**Proteome of Nitrososphaera viennensis cultures across inorganic carbon levels with catalase or pyruvate**

Nitrososphaera viennensis is a soil ammonia-oxidizing archaeon that gains energy from oxidizing ammonia and fixes inorganic carbon through the 3-hydroxypropionate/4-hydroxybutyrate cycle. Cultures were grown with 0 to 2 mM added inorganic carbon, spanning levels above and below a threshold predicted by a thermodynamic model. Either catalase or pyruvate was added to scavenge hydrogen peroxide. Pyruvate is decarboxylated by peroxide and so also releases a small, slow supply of inorganic carbon, which was used to supply the culture without added carbon.

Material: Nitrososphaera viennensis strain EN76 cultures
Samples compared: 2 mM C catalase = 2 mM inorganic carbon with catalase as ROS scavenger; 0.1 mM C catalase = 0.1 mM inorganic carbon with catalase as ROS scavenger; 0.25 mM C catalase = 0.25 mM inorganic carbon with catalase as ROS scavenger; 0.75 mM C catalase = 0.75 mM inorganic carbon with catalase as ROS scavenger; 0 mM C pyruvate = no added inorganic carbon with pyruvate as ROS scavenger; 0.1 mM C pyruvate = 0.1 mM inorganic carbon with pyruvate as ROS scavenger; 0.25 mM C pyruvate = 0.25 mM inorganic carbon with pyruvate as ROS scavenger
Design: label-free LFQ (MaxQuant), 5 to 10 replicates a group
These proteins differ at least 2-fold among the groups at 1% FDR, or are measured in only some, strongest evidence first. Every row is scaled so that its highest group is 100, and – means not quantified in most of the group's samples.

gene_name	accession	protein	2 mM C catalase	0.1 mM C catalase	0.25 mM C catalase	0.75 mM C catalase	0 mM C pyruvate	0.1 mM C pyruvate	0.25 mM C pyruvate
NVIE_024760	A0A060HTE5	Uncharacterized protein	100	16	83	97	2	29	69
NVIE_018980	A0A060HSL0	Putative NAD-dependent alcohol dehydrogenase	5	100	77	35	93	88	77
NVIE_010650	A0A060HNZ6	Uncharacterized protein	6	100	4	3	87	22	4
ths4	A0A060HLU1	Archaeal thermosome	100	53	42	52	2	2	33
NVIE_028870	A0A060HVT4	3-demethylubiquinone-9 3-methyltransferase	10	29	10	9	100	30	18
NVIE_029640	A0A060HW33	Voltage-gated potassium channel beta subunit family protein	63	5	86	79	8	22	100
NVIE_027600	A0A060HUD3	Putative polyketide cyclase/dehydrase	74	6	82	89	7	21	100
NVIE_003940	A0A060HMZ3	CBS domain-containing protein	18	100	99	43	75	63	65
NVIE_020330	A0A060HM92	Acetoacetyl-CoA thiolase	19	79	22	20	100	83	28
NVIE_021810	A0A060HSL5	Uncharacterized protein	13	–	12	16	68	94	100
NVIE_017960	A0A060HSC1	Carbonate dehydratase	45	–	100	81	–	4	84
glnB	A0A060HHF7	Nitrogen regulatory protein P-II	65	22	100	93	5	53	74
NVIE_011900	A0A060HPG3	Putative pantothenate synthetase	14	63	22	15	100	94	24
guaB	A0A060HU17	Inosine-5-monophosphate dehydrogenase	27	62	36	28	100	47	38
NVIE_1457	A0A060HQ44	Uncharacterized protein	54	13	100	94	12	73	96
NVIE_015480	A0A060HRG7	Glyoxalase/Bleomycin resistance-like N-terminal domain-containing protein	12	14	15	14	100	44	38
NVIE_022610	A0A060HM29	DEAD-box ATP-dependent RNA helicase	35	6	42	52	11	16	100
NVIE_014210	A0A060HQ32	Carboxypeptidase regulatory-like domain-containing protein	–	4	7	–	100	35	4
dps5	A0A060HW00	Putative ferritin, Dps family protein	12	35	22	15	100	44	20
NVIE_012010	A0A060HJK8	Uncharacterized protein	32	67	31	29	100	79	41
NVIE_028560	A0A060HPR4	ABC efflux transporter, FtsX-domain permease protein	62	100	78	63	19	30	36
NVIE_028570	A0A060HUM0	CARDB domain-containing protein	65	100	84	65	22	37	41
phaE	A0A060HLN6	Putative poly(3-hydroxyalkanoate) synthase component	100	50	67	66	14	45	62
NVIE_022830	A0A060HIZ0	Putative beta-lactamase domain protein	68	–	100	97	19	37	81
accC	A0A060HJZ9	Acetyl-CoA/propionyl-CoA carboxylase, biotin carboxylation subunit	30	100	56	45	90	98	67
NVIE_000080	A0A060HFN5	DUF2024 domain-containing protein	54	13	37	51	41	61	100
accB	A0A060HG54	Acetyl-CoA/ propionyl-CoA carboxylase, carboxyltransferase subunit	36	100	55	48	86	80	58
NVIE_013000	A0A060HJT8	SnoaL-like domain-containing protein	7	31	21	12	100	60	9
NVIE_008280	A0A060HNA5	Putative SNF7 protein	66	–	66	100	–	5	70
NVIE_013460	A0A060HJ83	Putative iron/lead transporter	100	42	75	95	22	69	80
NVIE_014490	A0A060HK66	DUF1428 domain-containing protein	37	46	28	32	100	64	54
NVIE_011100	A0A060HFE0	Putative transcriptional regulator	78	20	77	95	16	66	100
NVIE_028640	A0A060HKU6	Methylmalonyl-CoA mutase, small subunit, C-terminus	41	99	54	45	100	92	39
hcs	A0A060HLX3	Putative hydroxymethylglutaryl-CoA synthase	72	16	81	96	8	24	100
mut	A0A060HUM7	Methylmalonyl-CoA mutase, large subunit	31	86	33	35	100	60	41
adh4	A0A060HUC6	Putative NAD-dependent alcohol dehydrogenase	47	100	51	47	87	98	55
NVIE_014480	A0A060HGD4	Putative glyoxalase/bleomycin resistance domain protein	20	32	–	–	100	50	38
NVIE_016590	A0A060HRZ0	Uncharacterized protein	21	44	19	22	100	25	27
sdhB	A0A060HCL0	FeS-center protein of succinate dehydrogenase/fumarate reductase	43	100	55	47	96	99	55
cimA	A0A060HCK4	(R)-citramalate synthase	85	29	80	91	–	46	100
NVIE_020320	A0A060HI82	Putative nucleic-acid-binding protein	33	88	33	30	100	70	31
NVIE_020100	A0A060HRW2	Uncharacterized protein	20	36	28	23	100	22	20
NVIE_005430	A0A060HNF6	Archaeal coiled-coil protein	100	27	84	89	32	42	85
NVIE_007040	A0A060HHA2	Methyltransferase type 12	100	49	96	91	32	32	59
NVIE_017900	A0A060HKP8	Putative pterin-4-alpha-carbinolamine dehydratase	100	–	90	80	25	32	58
NVIE_028580	A0A060HVQ3	ABC efflux transporter, ATP-binding protein	60	82	100	77	24	27	46
leuA	A0A060HHN8	2-isopropylmalate synthase	85	–	78	97	–	31	100
sufB	A0A060HPK8	FeS cluster assembly protein SufB	83	25	84	95	38	35	100
cbiHC	A0A060HU73	Precorrin-3B methylase	100	–	63	81	22	45	85
sufA	A0A060HQK9	Fe-S cluster assembly protein sufA	86	31	75	79	24	43	100
hsp20-1	A0A060HLM5	Putative heat-shock protein Hsp20	80	31	100	100	38	31	80
sufC	A0A060HL39	Putative FeS assembly ATPase SufC	100	48	85	91	44	48	95
NVIE_020960	A0A060HT90	Nudix hydrolase domain-containing protein	33	40	34	38	100	80	56
NVIE_002180	A0A060HLG6	Putative transcriptional regulator, TetR family (Modular protein)	71	99	100	78	14	21	45
NVIE_013750	A0A060HG58	Alkyl hydroperoxide reductase	95	40	92	100	43	54	75
NVIE_023730	A0A060HMC5	O-methyltransferase, family 2	38	18	61	48	49	100	67
cdvC	A0A060HUR8	AAA-type ATPase domain-containing putative archaeal cell division protein Vps4 (CdvC)	54	–	73	86	–	16	100
NVIE_028610	A0A060HPR9	Methylmalonyl-CoA epimerase	84	31	71	80	36	60	100
NVIE_017150	A0A060HHB4	Putative glyoxalase/bleomycin resistance domain protein	28	44	26	31	100	42	38
NVIE_014730	A0A060HGG3	Putative chaperonin Hsp60/Cpn60/TCP-1	76	12	96	100	28	58	70
NVIE_011170	A0A060HQ92	Uncharacterized protein	100	–	93	96	–	38	69
sucD	A0A060HH43	Succinate--CoA ligase	49	83	58	55	50	100	55
nusA	A0A060HPV4	Probable transcription termination protein NusA	88	40	80	85	36	65	100
NVIE_011070	A0A060HP45	Putative guanosine polyphosphate pyrophosphohydrolase/synthetase	100	68	68	77	40	29	55
msrB2	A0A060HHJ0	Methionine sulfoxide reductase B	52	36	58	63	87	100	86
NVIE_027290	A0A060HPE4	Uncharacterized protein	42	82	41	29	100	47	38
NVIE_005630	A0A060HGQ4	Uncharacterized protein	100	56	86	81	30	32	51
NVIE_010480	A0A060HIA8	Putative endoribonuclease L-PSP	90	48	96	100	33	71	96
panB	A0A060HQJ9	3-methyl-2-oxobutanoate hydroxymethyltransferase	–	84	35	–	100	86	36
NVIE_022040	A0A060HMV4	PDZ domain-containing protein	–	–	32	–	100	82	57
NVIE_008360	A0A060HEF8	Uncharacterized protein	100	–	85	73	29	68	59
rpoL	A0A060HNF8	Putative DNA-directed RNA polymerase subunit L	87	50	100	84	30	63	59
ef1b	A0A060HCS0	Elongation factor 1-beta	100	41	71	79	34	58	68
sdhA	A0A060HMQ1	Succinate dehydrogenase flavoprotein subunit/fumarate reductase	49	96	53	49	96	100	57
NVIE_027440	A0A060HUB9	Activator of Hsp90 ATPase 1 family protein	98	64	90	100	43	42	71
NVIE_003370	A0A060HG14	Putative Zn-ribbon RNA-binding protein	82	55	100	88	36	85	87
NVIE_007130	A0A060HP30	Putative FMN-binding pyridoxamine 5-phosphate oxidase	51	79	55	45	100	54	42
NVIE_006130	A0A060HML3	Uncharacterized protein	100	42	60	71	73	50	64
ureA1	A0A060HRA1	Urease subunit gamma	100	–	94	99	10	45	73
NVIE_016160	A0A060HK31	Peptide/opine/nickel ABC uptake transporter, substrate-binding protein	44	100	56	51	88	70	51
top6A	A0A060HVM6	Topoisomerase IIB, subunitA	83	40	90	100	37	65	97
NVIE_004260	A0A060HM14	dUTPase superfamily protein	91	52	100	89	38	81	75
grpE	A0A060HU74	Protein GrpE	96	68	91	100	40	62	75
cysM2	A0A060HED8	Cysteine synthase	71	34	78	85	36	51	100
NVIE_030150	A0A060HWA1	Thiamine-binding protein domain-containing protein	47	100	57	49	96	61	48
gabD	A0A060HQR8	Succinate-semialdehyde dehydrogenase	45	63	42	38	100	43	46
NVIE_028160	A0A060HPM5	Putative Naphthalene 1,2-dioxygenase system ferredoxin subunit	46	75	43	33	100	–	40
thi4	A0A060HED3	Thiamine thiazole synthase	76	30	83	98	45	100	96
NVIE_017710	A0A060HLD6	Putative NorQ like ATPase	93	30	88	95	36	94	100
NVIE_029940	A0A060HV30	Uncharacterized protein	96	47	92	100	63	64	100
ilvD	A0A060HN71	Dihydroxy-acid dehydratase	100	49	71	99	53	58	86
cobM	A0A060HSI0	Precorrin-4 C11-methyltransferase	86	36	87	90	41	100	87
NVIE_014100	A0A060HG92	Transcriptional regulator, PadR family	88	100	81	83	48	58	51
NVIE_026300	A0A060HK63	DUF2024 family protein	94	37	100	83	35	64	85
trxA2	A0A060HW80	Thioredoxin	100	40	90	88	35	62	82
thrC2	A0A060HT42	Threonine synthase	70	–	75	78	–	35	100
NVIE_023340	A0A060HM90	Uncharacterized protein	37	62	49	43	100	49	41
NVIE_013340	A0A060HPU0	Nitrogen regulatory protein P-II	73	50	90	100	43	55	76
NVIE_022540	A0A060HMY4	Putative Sm-like ribonucleoprotein, core (Modular protein)	94	60	100	99	40	58	74
NVIE_026590	A0A060HNA2	Uncharacterized protein	–	–	–	–	100	30	–
NVIE_011770	A0A060HJJ0	Alkyl hydroperoxide reductase	54	39	61	66	100	94	88
NVIE_019630	A0A060HI01	Uncharacterized protein	59	84	53	49	100	48	41
cdc48-5	A0A060HSK4	AAA family ATPase, CDC48 subfamily	100	89	66	67	62	36	68
rlmE	A0A060HS43	Ribosomal RNA large subunit methyltransferase E	77	–	100	87	43	57	89
NVIE_029950	A0A060HW73	Uncharacterized protein	42	43	100	37	23	76	16
NVIE_028690	A0A060HKV1	Methyl-accepting transducer domain-containing protein	44	38	54	33	100	33	42
lsrF	A0A060HEH8	Putative aldolase LsrF	75	54	79	100	38	71	74
NVIE_024700	A0A060HJJ6	RPA-like protein	66	33	82	84	73	80	100
NVIE_012330	A0A060HPK1	Putative methionine--tRNA ligase	72	33	74	61	47	100	92
thiD	A0A060HDX8	Putative phosphomethylpyrimidine kinase	52	100	53	43	86	50	68
NVIE_024000	A0A060HT50	Putative thioredoxin (Modular protein)	100	65	88	93	45	73	79
NVIE_002240	A0A060HCG6	Uncharacterized protein	73	54	100	91	47	50	66
NVIE_029650	A0A060HP22	Putative transcriptional regulator, AsnC family	89	55	81	100	34	44	98
NVIE_008090	A0A060HN84	TPR repeat protein	57	40	62	68	63	64	100
NVIE_026420	A0A060HU34	ArnR1-like winged helix-turn-helix domain-containing protein	100	78	67	92	40	72	89
NVIE_021720	A0A060HTL7	Putative Sulfotransferase domain protein	46	74	50	48	100	87	63
ureG	A0A060HK87	Urease accessory protein UreG	90	–	83	100	–	46	78
NVIE_000430	A0A060HKW1	Putative thiamine biosynthesis protein	36	100	46	50	–	–	–
rpl12p	A0A060HQZ0	50S ribosomal protein L12	100	57	82	85	42	66	61
NVIE_014250	A0A060HK41	Uncharacterized protein	69	40	91	82	42	97	100
NVIE_029250	A0A060HNZ2	Putative subtilase family protein	62	100	46	47	62	–	36
NVIE_027950	A0A060HVI9	Small zinc finger protein HVO-2753-like zinc-binding pocket domain-containing protein	40	92	61	52	100	78	42
NVIE_015500	A0A060HGS4	Putative HEAT repeat-containing PBS lyase	41	–	47	47	35	100	80
cysM1	A0A060HR66	Putative cysteine synthase	54	37	70	59	61	75	100
NVIE_028850	A0A060HPV0	Acetyltransferase-like protein	74	100	51	61	78	49	48
NVIE_010190	A0A060HIU3	Putative THUMP domain protein	49	45	54	51	51	100	81
NVIE_014570	A0A060HJJ5	Nitrogen regulatory protein P-II	71	100	64	62	81	62	49
NVIE_007030	A0A060HP24	Putative Pyridoxamine 5-phosphate oxidase	100	73	67	75	59	44	59
hsp20-4	A0A060HNB5	Heat shock protein Hsp20	95	96	84	79	100	49	66
asnB	A0A060HHQ4	Putative asparagine synthase	69	100	50	76	47	44	53
NVIE_000010	A0A060HLW8	Peptidase	43	100	50	39	98	49	45
NVIE_001550	A0A060HG48	Sjogrens syndrome scleroderma autoantigen 1	86	65	96	100	44	71	91
NVIE_0759	A0A060HP51	Putative amidophosphoribosyltransferase	91	59	94	100	38	85	100
NVIE_028890	A0A060HPV5	Uncharacterized protein	39	51	45	49	100	67	47
NVIE_004790	A0A060HH45	Uncharacterized protein	51	73	62	50	74	100	53
NVIE_014240	A0A060HGA7	Uncharacterized protein	51	99	53	49	100	61	50
NVIE_024550	A0A060HJH8	Dodecin domain-containing protein	73	43	69	53	100	58	55
rpoP	A0A060HJI9	DNA-directed RNA polymerase, subunit P	83	54	100	89	48	87	96
NVIE_003460	A0A060HMV9	Putative transcription elongation factor NusA	68	43	78	83	61	83	100
NVIE_021590	A0A060HIP6	Putative transcriptional regulatory protein arsR family	60	44	71	69	100	98	80
NVIE_022130	A0A060HLY5	Uncharacterized protein	63	65	39	41	100	45	46
NVIE_026500	A0A060HK91	C2H2-type domain-containing protein	33	30	61	34	35	100	29
mngA	A0A060HDM7	Mannosyl-3-phosphoglycerate synthase	46	59	47	52	100	73	55
glnA	A0A060HFS4	Glutamate-ammonia ligase / Glutamine synthetase	31	–	56	41	63	100	35
serB	A0A060HHJ7	Phosphoserine phosphatase SerB	89	48	100	84	44	81	86
NVIE_014350	A0A060HQ49	Uncharacterized protein	54	93	55	41	100	52	42
NVIE_026390	A0A060HN85	6-pyruvoyl tetrahydropterin synthase	93	45	85	88	44	69	100
NVIE_000620	A0A060HFU0	Uncharacterized protein	50	100	62	49	59	43	44
sufS	A0A060HFV0	Cysteine desulfurase/selenocysteine lyase	100	66	81	80	44	52	82
NVIE_015410	A0A060HRF7	Uncharacterized protein	67	37	82	53	100	71	92
NVIE_024070	A0A060HNC2	Putative FMN-dependent luciferase-like monooxygenase family protein	100	45	95	85	–	49	93
sir	A0A060HMR1	Putative ferredoxin-dependent sulfite reductase	65	100	54	63	80	66	48
leuD2	A0A060HL52	3-isopropylmalate dehydratase small subunit	83	41	100	94	40	83	96
rps28e	A0A060HNZ5	30S ribosomal protein S28e	96	64	100	97	48	80	82
NVIE_005330	A0A060HDC1	Uncharacterized protein	91	45	92	98	68	88	100
NVIE_010560	A0A060HIB8	ArnR1-like winged helix-turn-helix domain-containing protein	100	–	56	83	50	–	45
NVIE_016830	A0A060HKE9	DUF87 domain-containing protein	74	43	95	100	55	92	98
tktB	A0A060HS98	Transketolase, C-terminal subunit	79	44	77	85	51	76	100
NVIE_003620	A0A060HCU3	Deoxyribonuclease/rho motif-related TRAM domain containing protein	49	64	55	42	100	57	50
NVIE_020360	A0A060HLB5	SHOCT domain-containing protein	92	43	100	90	46	52	68
NVIE_011780	A0A060HPF4	Putative Ferritin superfamily protein	93	58	95	100	48	78	90
ths3	A0A060HRT5	Archaeal thermosome	41	–	39	44	100	73	68
NVIE_014800	A0A060HQ98	Putative GAF sensor protein	98	45	79	100	42	44	70
NVIE_010030	A0A060HEY8	Putative KaiC family protein kinase	–	–	100	96	–	40	–
NVIE_018990	A0A060HKY9	PRC-barrel domain-containing protein	–	99	88	44	100	85	77
purS	A0A060HHP2	Phosphoribosylformylglycinamidine synthase subunit PurS	80	45	73	71	66	100	76
NVIE_021020	A0A060HLK0	Putative Zinc uptake transporter, ATP-binding protein	45	100	39	58	–	–	–
NVIE_030270	A0A060HLB2	SpaA-like prealbumin fold domain-containing protein	64	100	67	49	92	83	54
NVIE_025950	A0A060HTV4	Uncharacterized protein	54	55	69	40	100	57	32
leuC2	A0A060HQ52	3-isopropylmalate dehydratase large subunit	62	68	98	92	32	83	100
NVIE_028010	A0A060HVJ5	Uncharacterized protein	100	–	61	57	53	42	62
NVIE_021230	A0A060HMK3	Putative O-methyltransferase	61	54	58	71	100	79	48
NVIE_003770	A0A060HCV6	Iron-sulfur cluster carrier protein	100	41	92	94	56	87	85
nnrE	A0A060HGH1	NAD(P)H-hydrate epimerase	100	61	85	91	45	50	84
NVIE_020390	A0A060HS06	Putative helix-turn-helix domain-containing protein	87	43	95	100	49	44	94
rpl13p	A0A060HEZ5	50S ribosomal protein L13	95	62	83	94	48	78	100
NVIE_008080	A0A060HIA2	Uncharacterized protein	78	–	83	100	44	47	59
NVIE_017610	A0A060HHF1	ABC transporter-related RNase L inhibitor	93	82	97	96	49	100	92
NVIE_012860	A0A060HQS9	Uncharacterized protein	85	–	56	100	–	–	41
NVIE_008700	A0A060HPF0	Glycosyltransferase 2-like domain-containing protein	69	50	97	96	72	94	100
NVIE_029150	A0A060HVW9	Putative transcriptional regulator, AsnC family	68	94	62	44	95	100	51
NVIE_010580	A0A060HJ01	Endoribonuclease L-PSP	44	–	50	–	100	86	61
amoC6	A0A060HNS7	Ammonia monooxygenase, subunit C	75	88	100	89	47	59	59
NVIE_016780	A0A060HS08	Uncharacterized protein	85	72	80	100	48	55	67
NVIE_003100	A0A060HCP5	Uncharacterized protein	48	55	43	54	100	50	48
NVIE_026460	A0A060HP86	Putative methyltransferase	70	48	78	69	61	73	100
NVIE_004810	A0A060HN76	SNF7-domain-containing protein	79	–	54	100	–	–	71
NVIE_017230	A0A060HS51	Uncharacterized protein	89	43	94	100	–	57	67
hflX	A0A060HSE7	GTPase HflX	68	48	70	68	68	100	77
nac	A0A060HKS4	Nascent polypeptide-associated complex protein	100	56	97	75	47	67	72
NVIE_002020	A0A060HGA5	Putative hemerythrin HHE cation binding domain protein	86	–	100	90	46	96	100
ribB	A0A060HLW2	3,4-dihydroxy-2-butanone 4-phosphate synthase	60	45	61	62	66	100	75
leuD1	A0A060HHD4	3-isopropylmalate dehydratase small subunit	–	–	52	47	76	100	87
NVIE_002800	A0A060HLM1	Uncharacterized protein	72	52	86	100	48	80	75
NVIE_004960	A0A060HM89	Uncharacterized protein	79	44	68	99	76	85	100
psmA2	A0A060HLZ2	Proteasome, subunit alpha	100	–	58	96	–	–	51
nudF	A0A060HFU6	Putative NUDIX hydrolase	65	89	61	60	100	68	46
NVIE_025970	A0A060HMZ4	Putative DNA/RNA-binding protein Alba	91	–	65	100	–	–	73
NVIE_007550	A0A060HHE0	Transcription regulator, TrmB	86	100	57	62	95	49	64
psmB3	A0A060HIS9	Proteasome subunit beta	100	–	58	90	–	–	46
NVIE_023140	A0A060HM73	Phasin domain-containing protein	68	–	44	100	–	–	78
NVIE_018700	A0A060HRH3	SNF7-domain-containing protein	75	–	67	100	–	–	63
NVIE_001320	A0A060HG24	Phasin domain-containing protein	100	–	57	62	–	–	47
NVIE_016960	A0A060HS25	Uncharacterized protein	–	100	–	–	44	–	–
cdvA	A0A060HL45	Putative archaeal cell division protein CdvA with coiled-coil domain	79	–	88	100	–	–	95
aniA	A0A060HSA2	Multicopper oxidase type 3	73	–	100	90	–	–	90

Acetoacetyl-CoA thiolase and the biotin carboxylase and carboxyltransferase subunits of acetyl-CoA/propionyl-CoA carboxylase, all enzymes of the carbon fixation cycle, peak in the most carbon-limited cultures (0 mM with pyruvate, 0.1 mM with either scavenger). The polyhydroxyalkanoate synthase subunit PhaE and the P-II protein GlnB fall lowest there. Scavenger and carbon supply are linked in this design, and the thermosome drops to a few percent of its peak in the 0 and 0.1 mM pyruvate cultures, so some differences may reflect pyruvate rather than carbon level.